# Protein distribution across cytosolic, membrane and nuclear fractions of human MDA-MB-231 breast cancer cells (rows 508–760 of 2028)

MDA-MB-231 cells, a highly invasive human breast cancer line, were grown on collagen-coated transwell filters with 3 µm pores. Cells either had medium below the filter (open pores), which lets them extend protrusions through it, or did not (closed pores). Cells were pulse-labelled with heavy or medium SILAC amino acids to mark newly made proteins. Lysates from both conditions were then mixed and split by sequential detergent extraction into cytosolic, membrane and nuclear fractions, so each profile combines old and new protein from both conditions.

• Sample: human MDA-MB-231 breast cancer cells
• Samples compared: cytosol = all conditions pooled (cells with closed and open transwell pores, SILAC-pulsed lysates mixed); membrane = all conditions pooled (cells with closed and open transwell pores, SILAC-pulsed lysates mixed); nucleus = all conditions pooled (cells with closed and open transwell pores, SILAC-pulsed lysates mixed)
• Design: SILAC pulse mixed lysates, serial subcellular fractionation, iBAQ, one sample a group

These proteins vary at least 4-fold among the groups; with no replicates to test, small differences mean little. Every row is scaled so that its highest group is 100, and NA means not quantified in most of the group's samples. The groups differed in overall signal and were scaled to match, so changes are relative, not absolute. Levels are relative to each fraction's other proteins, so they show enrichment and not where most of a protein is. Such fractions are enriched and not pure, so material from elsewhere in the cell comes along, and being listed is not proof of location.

SMS (Spermine synthase): cytosol = 100, membrane = 12, nucleus = 1; SPANXB1 (Sperm protein associated with the nucleus on the X chromosome B1): cytosol = 3, membrane = 23, nucleus = 100; BST2 (Bone marrow stromal antigen 2): cytosol = 9, membrane = 100, nucleus = 24; TIMM50 (Mitochondrial import inner membrane translocase subunit TIM50): cytosol = 3, membrane = 100, nucleus = 12; COMT (Catechol O-methyltransferase): cytosol = 7, membrane = 100, nucleus = 16; SFXN3 (Sideroflexin-3): cytosol = 2, membrane = 100, nucleus = 41; IKBIP (Inhibitor of nuclear factor kappa-B kinase-interacting protein): cytosol = 4, membrane = 100, nucleus = 23; MRPL18 (Large ribosomal subunit protein uL18m): cytosol = NA, membrane = 100, nucleus = 4; SF3A1 (Splicing factor 3A subunit 1): cytosol = 6, membrane = 16, nucleus = 100; ERO1A (ERO1-like protein alpha): cytosol = 19, membrane = 100, nucleus = 1; SF1 (Splicing factor 1): cytosol = 9, membrane = 21, nucleus = 100; FKBP4 (Peptidyl-prolyl cis-trans isomerase FKBP4): cytosol = 100, membrane = 24, nucleus = 5; NUDT4 (Diphosphoinositol polyphosphate phosphohydrolase 2): cytosol = 100, membrane = NA, nucleus = 8; ATP5PD (ATP synthase peripheral stalk subunit d, mitochondrial): cytosol = 1, membrane = 100, nucleus = 14; NAP1L4 (Nucleosome assembly protein 1-like 4): cytosol = 100, membrane = 31, nucleus = 8; PAFAH1B3 (Platelet-activating factor acetylhydrolase IB subunit alpha1): cytosol = 100, membrane = 14, nucleus = 7; LTA4H (Leukotriene A-4 hydrolase): cytosol = 100, membrane = 12, nucleus = NA; PAFAH1B2 (Platelet-activating factor acetylhydrolase IB subunit alpha2): cytosol = 100, membrane = 23, nucleus = 9; NUCB1 (Nucleobindin-1): cytosol = 1, membrane = 100, nucleus = 13; IDH3A (Isocitrate dehydrogenase [NAD] subunit alpha, mitochondrial): cytosol = 3, membrane = 100, nucleus = 2; ZNF185 (Zinc finger protein 185): cytosol = 17, membrane = 27, nucleus = 100; SARS1 (Serine--tRNA ligase, cytoplasmic): cytosol = 100, membrane = 23, nucleus = 33; U2AF2 (Splicing factor U2AF 65 kDa subunit): cytosol = 17, membrane = 19, nucleus = 100; HNRNPUL2 (Heterogeneous nuclear ribonucleoprotein U-like protein 2): cytosol = 7, membrane = 4, nucleus = 100; GBE1 (1,4-alpha-glucan-branching enzyme): cytosol = 100, membrane = 4, nucleus = 1; ADH5 (Alcohol dehydrogenase class-3): cytosol = 100, membrane = 9, nucleus = <1; REXO2 (Oligoribonuclease, mitochondrial): cytosol = 100, membrane = 30, nucleus = <1.
HARS1 (Histidine--tRNA ligase, cytoplasmic): cytosol = 100, membrane = 12, nucleus = 22; EIF3F (Eukaryotic translation initiation factor 3 subunit F): cytosol = 100, membrane = 9, nucleus = 29; ECHS1 (Enoyl-CoA hydratase, mitochondrial): cytosol = 11, membrane = 100, nucleus = <1; PRKDC (DNA-dependent protein kinase catalytic subunit): cytosol = 6, membrane = 3, nucleus = 100; RAP1B/RAP1BL (Ras-related protein Rap-1b): cytosol = 39, membrane = 100, nucleus = 23; RAB18 (Ras-related protein Rab-18): cytosol = 12, membrane = 100, nucleus = 8; SUCLG1 (Succinate--CoA ligase [ADP/GDP-forming] subunit alpha, mitochondrial): cytosol = 3, membrane = 100, nucleus = 3; ALDH2 (Aldehyde dehydrogenase, mitochondrial): cytosol = 5, membrane = 100, nucleus = <1; ARPC3 (Actin-related protein 2/3 complex subunit 3): cytosol = 100, membrane = NA, nucleus = 23; TMUB1 (Transmembrane and ubiquitin-like domain-containing protein 1): cytosol = 3, membrane = 100, nucleus = NA; VAMP2 (Vesicle-associated membrane protein 2): cytosol = NA, membrane = 100, nucleus = 4; MAT2A (S-adenosylmethionine synthase isoform type-2): cytosol = 100, membrane = 21, nucleus = <1; ADSS2 (Adenylosuccinate synthetase isozyme 2): cytosol = 100, membrane = 15, nucleus = 2; NSFL1C (NSFL1 cofactor p47): cytosol = 100, membrane = 57, nucleus = 7; MT2A (Metallothionein-2): cytosol = 71, membrane = 100, nucleus = 2; ACOT7 (Cytosolic acyl coenzyme A thioester hydrolase): cytosol = 100, membrane = 22, nucleus = 2; API5 (Apoptosis inhibitor 5): cytosol = 8, membrane = 6, nucleus = 100; CFL2 (Cofilin-2): cytosol = 100, membrane = 18, nucleus = 9; ZNF207 (BUB3-interacting and GLEBS motif-containing protein ZNF207): cytosol = 15, membrane = 21, nucleus = 100; S100A16 (Protein S100-A16): cytosol = 100, membrane = NA, nucleus = 10; FAF2 (FAS-associated factor 2): cytosol = 1, membrane = 100, nucleus = 9; CYB5R3 (NADH-cytochrome b5 reductase 3): cytosol = 6, membrane = 100, nucleus = 7; EXOSC3 (Exosome complex component RRP40): cytosol = 6, membrane = 100, nucleus = 49; ELOB (Elongin-B): cytosol = 100, membrane = 6, nucleus = 9; P4HA1 (Prolyl 4-hydroxylase subunit alpha-1): cytosol = 12, membrane = 100, nucleus = 7; GMFB (Glia maturation factor beta): cytosol = 100, membrane = 36, nucleus = 15; RAB21 (Ras-related protein Rab-21): cytosol = 24, membrane = 100, nucleus = 4.
SLC25A11 (Mitochondrial 2-oxoglutarate/malate carrier protein): cytosol = <1, membrane = 100, nucleus = 9; SBDS (Ribosome maturation protein SBDS): cytosol = 100, membrane = 17, nucleus = 54; TIMM10 (Mitochondrial import inner membrane translocase subunit Tim10): cytosol = NA, membrane = 100, nucleus = 2; CYCS (Cytochrome c): cytosol = 31, membrane = 7, nucleus = 100; NUMA1 (Nuclear mitotic apparatus protein 1): cytosol = 3, membrane = 1, nucleus = 100; JAGN1 (Protein jagunal homolog 1): cytosol = 4, membrane = 100, nucleus = 3; TMED9 (Transmembrane emp24 domain-containing protein 9): cytosol = 21, membrane = 100, nucleus = 4; TST (Thiosulfate sulfurtransferase): cytosol = NA, membrane = 100, nucleus = 3; HLA-C (HLA class I histocompatibility antigen, C alpha chain): cytosol = 6, membrane = 100, nucleus = 15; SRSF11 (Serine/arginine-rich splicing factor 11): cytosol = 6, membrane = 16, nucleus = 100; SLC25A6 (ADP/ATP translocase 3): cytosol = 7, membrane = 100, nucleus = 61; TFRC (Transferrin receptor protein 1): cytosol = 26, membrane = 100, nucleus = 18; PPME1 (Protein phosphatase methylesterase 1): cytosol = 100, membrane = 11, nucleus = 11; EIF3G (Eukaryotic translation initiation factor 3 subunit G): cytosol = 100, membrane = 14, nucleus = 19; NIBAN2 (Protein Niban 2): cytosol = 89, membrane = 22, nucleus = 100; PSMB2 (Proteasome subunit beta type-2): cytosol = 100, membrane = 63, nucleus = 16; CORO1B (Coronin-1B): cytosol = 63, membrane = 24, nucleus = 100; PSAT1 (Phosphoserine aminotransferase): cytosol = 100, membrane = 1, nucleus = <1; PGLS (6-phosphogluconolactonase): cytosol = 100, membrane = 19, nucleus = 37; NUDT21 (Cleavage and polyadenylation specificity factor subunit 5): cytosol = 8, membrane = NA, nucleus = 100; SF3A3 (Splicing factor 3A subunit 3): cytosol = 5, membrane = 9, nucleus = 100; HYOU1 (Hypoxia up-regulated protein 1): cytosol = 24, membrane = 100, nucleus = 7; NANS (N-acetylneuraminate-9-phosphate synthase): cytosol = 100, membrane = 13, nucleus = NA; ALDH9A1 (4-trimethylaminobutyraldehyde dehydrogenase): cytosol = 100, membrane = 79, nucleus = 2; SFXN1 (Sideroflexin-1): cytosol = 4, membrane = 100, nucleus = 23; SNRPA1 (U2 small nuclear ribonucleoprotein A'): cytosol = 21, membrane = NA, nucleus = 100; HMOX2 (Heme oxygenase 2): cytosol = 11, membrane = 100, nucleus = 5.
NT5E (5'-nucleotidase): cytosol = 26, membrane = 19, nucleus = 100; MTCH2 (Mitochondrial carrier homolog 2): cytosol = <1, membrane = 100, nucleus = 10; TXNRD1 (Thioredoxin reductase 1, cytoplasmic): cytosol = 100, membrane = 13, nucleus = 2; PMPCB (Mitochondrial-processing peptidase subunit beta): cytosol = 2, membrane = 100, nucleus = NA; RCN1 (Reticulocalbin-1): cytosol = 100, membrane = 92, nucleus = 11; CAST (Calpastatin): cytosol = 100, membrane = 8, nucleus = 11; SKP1 (S-phase kinase-associated protein 1): cytosol = 100, membrane = 4, nucleus = 26; RNPS1 (RNA-binding protein with serine-rich domain 1): cytosol = 4, membrane = 8, nucleus = 100; P3H1 (Prolyl 3-hydroxylase 1): cytosol = 3, membrane = 100, nucleus = 1; UBE2D3/UBE2D2 (Ubiquitin-conjugating enzyme E2 D3): cytosol = 73, membrane = 20, nucleus = 100; EFTUD2 (116 kDa U5 small nuclear ribonucleoprotein component): cytosol = 13, membrane = 5, nucleus = 100; PCMT1 (Protein-L-isoaspartate(D-aspartate) O-methyltransferase): cytosol = 92, membrane = 100, nucleus = 10; COX6C (Cytochrome c oxidase subunit 6C): cytosol = NA, membrane = 100, nucleus = 18; PSMD3 (26S proteasome non-ATPase regulatory subunit 3): cytosol = 100, membrane = 14, nucleus = 24; DPY30 (Protein dpy-30 homolog): cytosol = 4, membrane = 100, nucleus = 86; CPSF6 (Cleavage and polyadenylation specificity factor subunit 6): cytosol = 6, membrane = 2, nucleus = 100; SRM (Spermidine synthase): cytosol = 100, membrane = 9, nucleus = <1; DHX15 (ATP-dependent RNA helicase DHX15): cytosol = 24, membrane = 5, nucleus = 100; WARS1 (Tryptophan--tRNA ligase, cytoplasmic): cytosol = 100, membrane = 8, nucleus = 7; PNP (Purine nucleoside phosphorylase): cytosol = 100, membrane = 6, nucleus = NA; COX6B1 (Cytochrome c oxidase subunit 6B1): cytosol = NA, membrane = 100, nucleus = 3; LAMP1 (Lysosome-associated membrane glycoprotein 1): cytosol = 14, membrane = 100, nucleus = 3; U2AF1 (Splicing factor U2AF 35 kDa subunit): cytosol = 17, membrane = NA, nucleus = 100; USP14 (Ubiquitin carboxyl-terminal hydrolase 14): cytosol = 100, membrane = 12, nucleus = 11; TIMM8A (Mitochondrial import inner membrane translocase subunit Tim8 A): cytosol = 3, membrane = 100, nucleus = 30; TXNL1 (Thioredoxin-like protein 1): cytosol = 100, membrane = 49, nucleus = 18; ATIC (Bifunctional purine biosynthesis protein ATIC): cytosol = 100, membrane = 7, nucleus = 3.
RARS1 (Arginine--tRNA ligase, cytoplasmic): cytosol = 100, membrane = 11, nucleus = 41; TACSTD2 (Tumor-associated calcium signal transducer 2): cytosol = 1, membrane = 100, nucleus = 13; PFDN2 (Prefoldin subunit 2): cytosol = 100, membrane = 5, nucleus = 3; STRAP (Serine-threonine kinase receptor-associated protein): cytosol = 100, membrane = 13, nucleus = 22; PSMC5 (26S proteasome regulatory subunit 8): cytosol = 100, membrane = 14, nucleus = 40; EIF2S2 (Eukaryotic translation initiation factor 2 subunit 2): cytosol = 100, membrane = 22, nucleus = 28; NARS1 (Asparagine--tRNA ligase, cytoplasmic): cytosol = 100, membrane = 14, nucleus = 8; TSN (Translin): cytosol = 100, membrane = 10, nucleus = 10; PRNP (Major prion protein): cytosol = 13, membrane = 100, nucleus = 20; ENSA (Alpha-endosulfine): cytosol = 100, membrane = 2, nucleus = NA; GFPT1 (Glutamine--fructose-6-phosphate aminotransferase [isomerizing] 1): cytosol = 100, membrane = 7, nucleus = 7; RAB5C (Ras-related protein Rab-5C): cytosol = 60, membrane = 100, nucleus = 10; MANF (Mesencephalic astrocyte-derived neurotrophic factor): cytosol = 19, membrane = 6, nucleus = 100; BOLA2 (BolA-like protein 2): cytosol = 98, membrane = 100, nucleus = 7; PSMD13 (26S proteasome non-ATPase regulatory subunit 13): cytosol = 100, membrane = 12, nucleus = 29; DTYMK (Thymidylate kinase): cytosol = 100, membrane = 69, nucleus = 6; CNN3 (Calponin-3): cytosol = 100, membrane = 43, nucleus = 17; NDUFS6 (NADH dehydrogenase [ubiquinone] iron-sulfur protein 6, mitochondrial): cytosol = NA, membrane = 100, nucleus = 3; DPP3 (Dipeptidyl peptidase 3): cytosol = 100, membrane = 9, nucleus = NA; PUF60 (Poly(U)-binding-splicing factor PUF60): cytosol = 17, membrane = 6, nucleus = 100; SF3B1 (Splicing factor 3B subunit 1): cytosol = 4, membrane = 5, nucleus = 100; THRAP3 (Thyroid hormone receptor-associated protein 3): cytosol = 6, membrane = 28, nucleus = 100; MYO1C (Unconventional myosin-Ic): cytosol = 21, membrane = 8, nucleus = 100; MRPS28 (Small ribosomal subunit protein bS1m): cytosol = <1, membrane = 100, nucleus = 6; LYAR (Cell growth-regulating nucleolar protein): cytosol = 7, membrane = <1, nucleus = 100; SPTAN1 (Spectrin alpha chain, non-erythrocytic 1): cytosol = 81, membrane = 10, nucleus = 100; RHEB (GTP-binding protein Rheb): cytosol = 100, membrane = NA, nucleus = 1.
DUT (Deoxyuridine 5'-triphosphate nucleotidohydrolase, mitochondrial): cytosol = 100, membrane = 25, nucleus = NA; H1-10 (Histone H1.10): cytosol = 6, membrane = NA, nucleus = 100; PFDN5 (Prefoldin subunit 5): cytosol = 100, membrane = NA, nucleus = 1; DLAT (Dihydrolipoyllysine-residue acetyltransferase component of pyruvate dehydrogenase complex, mitochondrial): cytosol = 4, membrane = 100, nucleus = 25; ATP5PO (ATP synthase peripheral stalk subunit OSCP, mitochondrial): cytosol = 4, membrane = 100, nucleus = 42; YARS1 (Tyrosine--tRNA ligase, cytoplasmic): cytosol = 100, membrane = 19, nucleus = 7; COPB1 (Coatomer subunit beta): cytosol = 100, membrane = 20, nucleus = 52; NOP2 (28S rRNA (cytosine(4447)-C(5))-methyltransferase): cytosol = <1, membrane = 1, nucleus = 100; CAT (Catalase): cytosol = 15, membrane = 100, nucleus = 2; PDLIM7 (PDZ and LIM domain protein 7): cytosol = 16, membrane = 36, nucleus = 100; KTN1 (Kinectin): cytosol = 10, membrane = 100, nucleus = 43; TIMM9 (Mitochondrial import inner membrane translocase subunit Tim9): cytosol = <1, membrane = 100, nucleus = 5; DKC1 (H/ACA ribonucleoprotein complex subunit DKC1): cytosol = 2, membrane = 5, nucleus = 100; CZIB (CXXC motif containing zinc binding protein): cytosol = 100, membrane = 3, nucleus = NA; EIF3L (Eukaryotic translation initiation factor 3 subunit L): cytosol = 100, membrane = 17, nucleus = 38; IDH1 (Isocitrate dehydrogenase [NADP] cytoplasmic): cytosol = 100, membrane = 5, nucleus = NA; EIF3B (Eukaryotic translation initiation factor 3 subunit B): cytosol = 100, membrane = 20, nucleus = 24; BAX (Apoptosis regulator BAX): cytosol = 29, membrane = 100, nucleus = 13; CAPZA2 (F-actin-capping protein subunit alpha-2): cytosol = 100, membrane = 17, nucleus = 28; GSS (Glutathione synthetase): cytosol = 100, membrane = 17, nucleus = NA; ALCAM (CD166 antigen): cytosol = 7, membrane = 100, nucleus = 11; PGM2 (Phosphopentomutase): cytosol = 100, membrane = 3, nucleus = 1; TAF15 (TATA-binding protein-associated factor 2N): cytosol = 17, membrane = 3, nucleus = 100; RPL32 (Large ribosomal subunit protein eL32): cytosol = 100, membrane = 21, nucleus = 55; GDI1 (Rab GDP dissociation inhibitor alpha): cytosol = 100, membrane = 4, nucleus = <1; MICOS10 (MICOS complex subunit MIC10): cytosol = NA, membrane = 100, nucleus = 6; CSTF2 (Cleavage stimulation factor subunit 2): cytosol = 4, membrane = 12, nucleus = 100.
PTPN1 (Tyrosine-protein phosphatase non-receptor type 1): cytosol = 13, membrane = 100, nucleus = 11; CMPK1 (UMP-CMP kinase): cytosol = 100, membrane = 6, nucleus = NA; ACAT2 (Acetyl-CoA acetyltransferase, cytosolic): cytosol = 100, membrane = 14, nucleus = <1; EBNA1BP2 (Probable rRNA-processing protein EBP2): cytosol = 6, membrane = <1, nucleus = 100; YIPF3 (Protein YIPF3): cytosol = <1, membrane = 100, nucleus = <1; SUCLG2 (Succinate--CoA ligase [GDP-forming] subunit beta, mitochondrial): cytosol = 5, membrane = 100, nucleus = 1; ARL3 (ADP-ribosylation factor-like protein 3): cytosol = 100, membrane = 3, nucleus = 22; TES (Testin): cytosol = 100, membrane = 17, nucleus = 12; OGDH (2-oxoglutarate dehydrogenase complex component E1): cytosol = 3, membrane = 100, nucleus = 18; AK1 (Adenylate kinase isoenzyme 1): cytosol = 100, membrane = 31, nucleus = 12; BCAS2 (Pre-mRNA-splicing factor SPF27): cytosol = <1, membrane = 8, nucleus = 100; FAM3C (Protein FAM3C): cytosol = <1, membrane = 100, nucleus = 2; SPTLC1 (Serine palmitoyltransferase 1): cytosol = 3, membrane = 100, nucleus = 8; DPM3 (Dolichol-phosphate mannosyltransferase subunit 3): cytosol = 10, membrane = 100, nucleus = 27; PEPD (Xaa-Pro dipeptidase): cytosol = 100, membrane = 7, nucleus = NA; RTN3 (Reticulon-3): cytosol = 5, membrane = 100, nucleus = <1; SRPRB (Signal recognition particle receptor subunit beta): cytosol = 8, membrane = 100, nucleus = 41; RBM25 (RNA-binding protein 25): cytosol = 3, membrane = <1, nucleus = 100; GRPEL1 (GrpE protein homolog 1, mitochondrial): cytosol = 14, membrane = 100, nucleus = <1; HNRNPUL1 (Heterogeneous nuclear ribonucleoprotein U-like protein 1): cytosol = 13, membrane = 100, nucleus = 71; PSMD12 (26S proteasome non-ATPase regulatory subunit 12): cytosol = 100, membrane = 16, nucleus = 21; BCLAF1 (Bcl-2-associated transcription factor 1): cytosol = 1, membrane = 14, nucleus = 100; ZYX (Zyxin): cytosol = 86, membrane = 100, nucleus = 11; CTTN (Src substrate cortactin): cytosol = 100, membrane = 68, nucleus = 20; TPR (Nucleoprotein TPR): cytosol = 6, membrane = 7, nucleus = 100; ECI1 (Enoyl-CoA delta isomerase 1, mitochondrial): cytosol = 1, membrane = 100, nucleus = NA; CPNE3 (Copine-3): cytosol = 100, membrane = 18, nucleus = 28.
GRSF1 (G-rich sequence factor 1): cytosol = <1, membrane = 100, nucleus = 24; SF3B6 (Splicing factor 3B subunit 6): cytosol = 8, membrane = 10, nucleus = 100; FLOT2 (Flotillin-2): cytosol = 8, membrane = 8, nucleus = 100; SF3B3 (Splicing factor 3B subunit 3): cytosol = 12, membrane = 15, nucleus = 100; RALB (Ras-related protein Ral-B): cytosol = 1, membrane = 100, nucleus = 8; HCCS (Holocytochrome c-type synthase): cytosol = 1, membrane = 100, nucleus = <1; CHMP5 (Charged multivesicular body protein 5): cytosol = 100, membrane = 12, nucleus = 5; MRTO4 (mRNA turnover protein 4 homolog): cytosol = 4, membrane = 5, nucleus = 100; SH3BGRL (Adapter SH3BGRL): cytosol = 100, membrane = <1, nucleus = NA; FKBP8 (Peptidyl-prolyl cis-trans isomerase FKBP8): cytosol = <1, membrane = 100, nucleus = 9; SUGT1 (Protein SGT1 homolog): cytosol = 88, membrane = 100, nucleus = 6; CPSF7 (Cleavage and polyadenylation specificity factor subunit 7): cytosol = <1, membrane = <1, nucleus = 100; DYNC1H1 (Cytoplasmic dynein 1 heavy chain 1): cytosol = 80, membrane = 19, nucleus = 100; CYB5A (Cytochrome b5): cytosol = 8, membrane = 100, nucleus = NA; IDI1 (Isopentenyl-diphosphate Delta-isomerase 1): cytosol = 100, membrane = 15, nucleus = 13; TM9SF4 (Transmembrane 9 superfamily member 4): cytosol = 100, membrane = 11, nucleus = 2; LRPPRC (Leucine-rich PPR motif-containing protein, mitochondrial): cytosol = 17, membrane = 100, nucleus = 39; HM13 (Signal peptide peptidase): cytosol = 11, membrane = 100, nucleus = 2; PITPNB (Phosphatidylinositol transfer protein beta isoform): cytosol = 100, membrane = 14, nucleus = 4; AKR1C3 (Aldo-keto reductase family 1 member C3): cytosol = 100, membrane = 6, nucleus = <1; FLOT1 (Flotillin-1): cytosol = 10, membrane = 43, nucleus = 100; SRP9 (Signal recognition particle 9 kDa protein): cytosol = 29, membrane = 21, nucleus = 100; PSMD14 (26S proteasome non-ATPase regulatory subunit 14): cytosol = 100, membrane = 18, nucleus = 33; TFG (Protein TFG): cytosol = 100, membrane = 2, nucleus = <1; CNPY3 (Protein canopy homolog 3): cytosol = 9, membrane = 100, nucleus = 32; CLPP (ATP-dependent Clp protease proteolytic subunit, mitochondrial): cytosol = 3, membrane = 100, nucleus = <1; ENDOD1 (Endonuclease domain-containing 1 protein): cytosol = 4, membrane = 100, nucleus = 2.
HDAC2 (Histone deacetylase 2): cytosol = 7, membrane = 2, nucleus = 100; BLVRA (Biliverdin reductase A): cytosol = 100, membrane = NA, nucleus = 1; MTFR1L (Mitochondrial fission regulator 1-like): cytosol = 58, membrane = 100, nucleus = <1; BID (BH3-interacting domain death agonist): cytosol = 23, membrane = 100, nucleus = 23; RAB2A (Ras-related protein Rab-2A): cytosol = 32, membrane = 100, nucleus = 3; RPS27L (Ribosomal protein eS27-like): cytosol = 2, membrane = 100, nucleus = 30; MVP (Major vault protein): cytosol = 100, membrane = 41, nucleus = 25; PGRMC2 (Membrane-associated progesterone receptor component 2): cytosol = 14, membrane = 100, nucleus = <1; SMC1A (Structural maintenance of chromosomes protein 1A): cytosol = 8, membrane = 3, nucleus = 100; NUDCD2 (NudC domain-containing protein 2): cytosol = 100, membrane = 48, nucleus = 2; SMC3 (Structural maintenance of chromosomes protein 3): cytosol = 5, membrane = 2, nucleus = 100; NNMT (Nicotinamide N-methyltransferase): cytosol = 100, membrane = NA, nucleus = 14; BUB3 (Mitotic checkpoint protein BUB3): cytosol = 26, membrane = 17, nucleus = 100; ARPC5 (Actin-related protein 2/3 complex subunit 5): cytosol = 100, membrane = 5, nucleus = 21; NDUFA2 (NADH dehydrogenase [ubiquinone] 1 alpha subcomplex subunit 2): cytosol = NA, membrane = 100, nucleus = 9; NUDCD1 (NudC domain-containing protein 1): cytosol = 100, membrane = 12, nucleus = 5; SNAP23 (Synaptosomal-associated protein 23): cytosol = 6, membrane = 100, nucleus = 4; UGP2 (UTP--glucose-1-phosphate uridylyltransferase): cytosol = 100, membrane = 12, nucleus = 14; IPO7 (Importin-7): cytosol = 100, membrane = 4, nucleus = 39; MAGOHB (Protein mago nashi homolog 2): cytosol = 55, membrane = 11, nucleus = 100; PSMD10 (26S proteasome non-ATPase regulatory subunit 10): cytosol = 100, membrane = NA, nucleus = 4; SRSF5 (Serine/arginine-rich splicing factor 5): cytosol = 16, membrane = 24, nucleus = 100; UBQLN1 (Ubiquilin-1): cytosol = 100, membrane = 71, nucleus = 7; CAPN1 (Calpain-1 catalytic subunit): cytosol = 100, membrane = 38, nucleus = 4; MXRA7 (Matrix-remodeling-associated protein 7): cytosol = 17, membrane = 100, nucleus = NA; RAB1B (Ras-related protein Rab-1B): cytosol = 43, membrane = 100, nucleus = 17; OXSR1 (Serine/threonine-protein kinase OSR1): cytosol = 100, membrane = 6, nucleus = 13.
HK2 (Hexokinase-2): cytosol = 18, membrane = 100, nucleus = 4; DHCR7 (7-dehydrocholesterol reductase): cytosol = 8, membrane = 100, nucleus = 55; SYNCRIP (Heterogeneous nuclear ribonucleoprotein Q): cytosol = 90, membrane = 16, nucleus = 100; GPD2 (Glycerol-3-phosphate dehydrogenase, mitochondrial): cytosol = 2, membrane = 100, nucleus = 11; EIF3K (Eukaryotic translation initiation factor 3 subunit K): cytosol = 100, membrane = 5, nucleus = 53; CDC5L (Cell division cycle 5-like protein): cytosol = 1, membrane = <1, nucleus = 100; PAFAH1B1 (Platelet-activating factor acetylhydrolase IB subunit beta): cytosol = 100, membrane = 4, nucleus = 14; HLA-B (HLA class I histocompatibility antigen, B alpha chain): cytosol = 23, membrane = 100, nucleus = 39; NSF (Vesicle-fusing ATPase): cytosol = 12, membrane = 100, nucleus = 10; PHF5A (PHD finger-like domain-containing protein 5A): cytosol = 5, membrane = 14, nucleus = 100.